Title: Mouse whole aorta proteome after smooth-muscle Srf deletion, with and without angiotensin II infusion

Serum response factor (SRF) is a transcription factor that, together with its coactivator myocardin, drives smooth muscle contractile genes such as those for smooth muscle myosin and myosin light chain kinase. Here Srf was deleted from arterial smooth muscle of young mice using a tamoxifen-inducible Itga8-CreERT2 driver. Controls were Cre-negative littermates that also received tamoxifen. Some mice of each genotype received angiotensin II by osmotic minipump from 12 weeks after tamoxifen for four weeks; angiotensin II raises blood pressure and can cause aortic aneurysms in mice.

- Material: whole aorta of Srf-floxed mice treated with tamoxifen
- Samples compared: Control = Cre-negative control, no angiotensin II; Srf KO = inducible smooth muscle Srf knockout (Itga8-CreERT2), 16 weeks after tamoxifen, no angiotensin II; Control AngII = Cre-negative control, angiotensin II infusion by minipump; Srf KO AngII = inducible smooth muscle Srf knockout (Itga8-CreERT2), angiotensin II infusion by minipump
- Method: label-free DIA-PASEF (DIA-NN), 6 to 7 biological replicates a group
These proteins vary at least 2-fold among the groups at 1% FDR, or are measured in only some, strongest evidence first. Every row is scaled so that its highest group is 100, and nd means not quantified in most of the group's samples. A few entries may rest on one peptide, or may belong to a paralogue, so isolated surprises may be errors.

Plasminogen activator inhibitor 1 (Serpine1): Control = 14, Srf KO = 66, Control AngII = 54, Srf KO AngII = 100; Tenascin (Tnc): Control = 19, Srf KO = 61, Control AngII = 100, Srf KO AngII = 89; EP1 (Lypd8l): Control = 28, Srf KO = 100, Control AngII = 27, Srf KO AngII = 69; Filamin-B (Flnb): Control = 31, Srf KO = 100, Control AngII = 37, Srf KO AngII = 70; LIM and calponin homology domains-containing protein 1 (Limch1): Control = 45, Srf KO = 100, Control AngII = 37, Srf KO AngII = 82; Anoctamin-1 (Ano1): Control = 39, Srf KO = 100, Control AngII = 28, Srf KO AngII = 76; Isoform of Q0VBF8, Protein stum homolog (Stum): Control = 100, Srf KO = 29, Control AngII = 45, Srf KO AngII = 32; Olfactomedin-like protein 2A (Olfml2a): Control = 66, Srf KO = 100, Control AngII = 29, Srf KO AngII = 59; Tropomyosin alpha-3 chain (Tpm3): Control = 37, Srf KO = 100, Control AngII = 44, Srf KO AngII = 70; SPARC-like protein 1 (Sparcl1): Control = 75, Srf KO = 35, Control AngII = 100, Srf KO AngII = 55; Galectin-3 (Lgals3): Control = 32, Srf KO = 58, Control AngII = 100, Srf KO AngII = 76; Glia-derived nexin (Serpine2): Control = 41, Srf KO = 99, Control AngII = 63, Srf KO AngII = 100; Gamma-synuclein (Sncg): Control = 41, Srf KO = 100, Control AngII = 49, Srf KO AngII = 70; Tubulin polymerization-promoting protein family member 3 (Tppp3): Control = 100, Srf KO = 50, Control AngII = 48, Srf KO AngII = 42; 72 kDa type IV collagenase (Mmp2): Control = 40, Srf KO = 42, Control AngII = 100, Srf KO AngII = 67; Glutathione S-transferase A4 (Gsta4): Control = 64, Srf KO = 100, Control AngII = 35, Srf KO AngII = 47; PDZ and LIM domain protein 4 (Pdlim4): Control = 100, Srf KO = 35, Control AngII = 68, Srf KO AngII = 53; Aggrecan core protein (Acan): Control = 34, Srf KO = 85, Control AngII = 62, Srf KO AngII = 100; CCN family member 2 (Ccn2): Control = 40, Srf KO = 64, Control AngII = 100, Srf KO AngII = 89; Plastin-3 (Pls3): Control = 44, Srf KO = 100, Control AngII = 60, Srf KO AngII = 86; Procollagen-lysine,2-oxoglutarate 5-dioxygenase 2 (Plod2): Control = 39, Srf KO = 50, Control AngII = 100, Srf KO AngII = 71; Tropomyosin alpha-4 chain (Tpm4): Control = 36, Srf KO = 100, Control AngII = 69, Srf KO AngII = 99; Integrin alpha-5 (Itga5): Control = 57, Srf KO = 43, Control AngII = 100, Srf KO AngII = 79.
Quinone oxidoreductase (Cryz): Control = 42, Srf KO = 100, Control AngII = 39, Srf KO AngII = 55; Coiled-coil domain-containing protein 80 (Ccdc80): Control = 43, Srf KO = 100, Control AngII = 64, Srf KO AngII = 78; Adenylosuccinate synthetase isozyme 1 (Adss1): Control = 47, Srf KO = 100, Control AngII = 35, Srf KO AngII = 56; Collagen alpha-1(III) chain (Col3a1): Control = 57, Srf KO = 40, Control AngII = 100, Srf KO AngII = 60; Protein-lysine 6-oxidase (Lox): Control = 40, Srf KO = 87, Control AngII = 61, Srf KO AngII = 100; Myosin-10 (Myh10): Control = 46, Srf KO = 100, Control AngII = 53, Srf KO AngII = 72; Plastin-1 (Pls1): Control = 43, Srf KO = 100, Control AngII = 56, Srf KO AngII = 95; Fibulin-5 (Fbln5): Control = 55, Srf KO = 100, Control AngII = 46, Srf KO AngII = 73; Collagen alpha-6(VI) chain (Col6a6): Control = 56, Srf KO = 100, Control AngII = 42, Srf KO AngII = 51; KN motif and ankyrin repeat domain-containing protein 4 (Kank4): Control = 49, Srf KO = 100, Control AngII = 55, Srf KO AngII = 93; Thioredoxin domain-containing protein 12 (Txndc12): Control = 46, Srf KO = 100, Control AngII = 57, Srf KO AngII = 83; Integral membrane protein 2C (Itm2c): Control = 33, Srf KO = 100, Control AngII = 50, Srf KO AngII = 79; Sodium/potassium-transporting ATPase subunit beta-2 (Atp1b2): Control = 65, Srf KO = 100, Control AngII = 36, Srf KO AngII = 57; Bone morphogenetic protein 1 (Bmp1): Control = 47, Srf KO = 38, Control AngII = 100, Srf KO AngII = 82; SPARC (Sparc): Control = 49, Srf KO = 65, Control AngII = 100, Srf KO AngII = 99; D-beta-hydroxybutyrate dehydrogenase, mitochondrial (Bdh1): Control = 68, Srf KO = 29, Control AngII = 100, Srf KO AngII = 80; Methionine-R-sulfoxide reductase B1 (Msrb1): Control = 100, Srf KO = 31, Control AngII = 93, Srf KO AngII = 65; Protein CutA (Cuta): Control = 59, Srf KO = 100, Control AngII = 49, Srf KO AngII = 69; Collagen alpha-1(XV) chain (Col15a1): Control = 46, Srf KO = 85, Control AngII = 100, Srf KO AngII = 85; Fibulin-7 (Fbln7): Control = 38, Srf KO = 100, Control AngII = 43, Srf KO AngII = 54; RIKEN cDNA 1520401A03 gene (1520401A03Rik): Control = 100, Srf KO = 32, Control AngII = 61, Srf KO AngII = 70; Fibronectin (Fn1): Control = 46, Srf KO = 42, Control AngII = 100, Srf KO AngII = 64; Cartilage oligomeric matrix protein (Comp): Control = 41, Srf KO = 44, Control AngII = 100, Srf KO AngII = 82.
Calponin-2 (Cnn2): Control = 100, Srf KO = 48, Control AngII = 87, Srf KO AngII = 78; Serine protease HTRA1 (Htra1): Control = 53, Srf KO = 49, Control AngII = 100, Srf KO AngII = 69; Peptidyl-prolyl cis-trans isomerase C (Ppic): Control = 50, Srf KO = 78, Control AngII = 100, Srf KO AngII = 97; Leucine-rich repeats and immunoglobulin-like domains protein 2 (Lrig2): Control = 100, Srf KO = 29, Control AngII = 74, Srf KO AngII = 50; Embigin (Emb): Control = 100, Srf KO = 40, Control AngII = 85, Srf KO AngII = 61; Filamin-C (Flnc): Control = 48, Srf KO = 51, Control AngII = 100, Srf KO AngII = 74; TBC domain-containing protein kinase-like protein (Tbck): Control = 75, Srf KO = 36, Control AngII = 100, Srf KO AngII = 53; Apolipoprotein F (Apof): Control = 100, Srf KO = 47, Control AngII = 89, Srf KO AngII = 52; Resistin (Retn): Control = 40, Srf KO = 100, Control AngII = 36, Srf KO AngII = 42; Complement C1q tumor necrosis factor-related protein 5 (C1qtnf5): Control = 44, Srf KO = 100, Control AngII = 50, Srf KO AngII = 82; Collagen, type IV, alpha 6 (Col4a6): Control = 71, Srf KO = 100, Control AngII = 45, Srf KO AngII = 51; Myosin-9 (Myh9): Control = 46, Srf KO = 98, Control AngII = 87, Srf KO AngII = 100; Latent-transforming growth factor beta-binding protein 2 (Ltbp2): Control = 48, Srf KO = 61, Control AngII = 88, Srf KO AngII = 100; Cystatin-C (Cst3): Control = 43, Srf KO = 100, Control AngII = 68, Srf KO AngII = 77; Amine oxidase [copper-containing] 3 (Aoc3): Control = 100, Srf KO = 52, Control AngII = 69, Srf KO AngII = 49; Alcohol dehydrogenase 1 (Adh1): Control = 100, Srf KO = 74, Control AngII = 42, Srf KO AngII = 62; Alpha-crystallin B chain (Cryab): Control = 50, Srf KO = 50, Control AngII = 100, Srf KO AngII = 80; Collagen alpha-2(V) chain (Col5a2): Control = 50, Srf KO = 45, Control AngII = 100, Srf KO AngII = 58; Complement C1q tumor necrosis factor-related protein 7 (C1qtnf7): Control = 41, Srf KO = 100, Control AngII = 40, Srf KO AngII = 60; Heme oxygenase 1 (Hmox1): Control = 49, Srf KO = 91, Control AngII = 100, Srf KO AngII = 99; Collagen alpha-2(IV) chain (Col4a2): Control = 100, Srf KO = 66, Control AngII = 69, Srf KO AngII = 45; Integral membrane protein 2B (Itm2b): Control = 45, Srf KO = 100, Control AngII = 53, Srf KO AngII = 76; Na(+)/H(+) exchange regulatory cofactor NHE-RF2 (Nherf2): Control = 61, Srf KO = 100, Control AngII = 48, Srf KO AngII = 61.
Leucine-rich repeat-containing protein 17 (Lrrc17): Control = 100, Srf KO = 80, Control AngII = 53, Srf KO AngII = 50; Ubiquitin carboxyl-terminal hydrolase isozyme L1 (Uchl1): Control = 70, Srf KO = 48, Control AngII = 100, Srf KO AngII = 72; 2-oxoglutarate and iron-dependent oxygenase domain-containing protein 3 (Ogfod3): Control = 49, Srf KO = 100, Control AngII = 63, Srf KO AngII = 91; Insulin-like growth factor-binding protein 7 (Igfbp7): Control = 39, Srf KO = 39, Control AngII = 100, Srf KO AngII = 66; Mammalian ependymin-related protein 1 (Epdr1): Control = 53, Srf KO = 50, Control AngII = 100, Srf KO AngII = 61; Heat shock protein beta-1 (Hspb1): Control = 64, Srf KO = 42, Control AngII = 100, Srf KO AngII = 69; Terminal uridylyltransferase 7 (Tut7): Control = 100, Srf KO = 41, Control AngII = 89, Srf KO AngII = nd; Parathymosin (Ptms): Control = 100, Srf KO = 39, Control AngII = 86, Srf KO AngII = 56; Protein S100-A4 (S100a4): Control = 73, Srf KO = 41, Control AngII = 100, Srf KO AngII = 68; Chromobox protein homolog 7 (Cbx7): Control = 100, Srf KO = 44, Control AngII = 62, Srf KO AngII = 78; Hydroxymethylglutaryl-CoA synthase, mitochondrial (Hmgcs2): Control = 100, Srf KO = 46, Control AngII = 89, Srf KO AngII = 78; Syncoilin (Sync): Control = 89, Srf KO = 50, Control AngII = 100, Srf KO AngII = 72; Peroxidasin homolog (Pxdn): Control = 69, Srf KO = 50, Control AngII = 100, Srf KO AngII = 70; Solute carrier family 53 member 1 (Xpr1): Control = 49, Srf KO = 100, Control AngII = 40, Srf KO AngII = 58; Gamma-aminobutyric acid receptor-associated protein-like 1 (Gabarapl1): Control = 45, Srf KO = 100, Control AngII = 60, Srf KO AngII = 62; G-protein coupled receptor 39 (Gpr39): Control = 61, Srf KO = 45, Control AngII = 100, Srf KO AngII = 85; High mobility group protein B3 (Hmgb3): Control = 46, Srf KO = 100, Control AngII = 49, Srf KO AngII = 49; Complement C1s-1 subcomponent (C1s1): Control = nd, Srf KO = 46, Control AngII = 100, Srf KO AngII = 55; P2X purinoceptor 1 (P2rx1): Control = 83, Srf KO = 44, Control AngII = 76, Srf KO AngII = 100; Starch-binding domain-containing protein 1 (Stbd1): Control = 100, Srf KO = 67, Control AngII = 48, Srf KO AngII = 75; Cyclic AMP-dependent transcription factor ATF-7 (Atf7): Control = 100, Srf KO = 47, Control AngII = 96, Srf KO AngII = 71; Fibromodulin (Fmod): Control = 66, Srf KO = 47, Control AngII = 100, Srf KO AngII = 78; Transmembrane emp24 domain-containing protein 2 (Tmed2): Control = 49, Srf KO = 98, Control AngII = 95, Srf KO AngII = 100.

Plasminogen activator inhibitor 1 (Serpine1) is lowest in untreated control aortae, rises with either Srf loss or angiotensin II, and is highest with both; Serpine2, lysyl oxidase and aggrecan follow a similar pattern. Matrix-remodelling proteins such as tenascin, Mmp2, collagen III, Ccn2 and Plod2 peak in angiotensin II-treated controls, while Pdlim4 and Tppp3 are highest in untreated controls. The angiotensin II and untreated arms were collected and run as separate experiments, so some differences between them may reflect handling rather than treatment.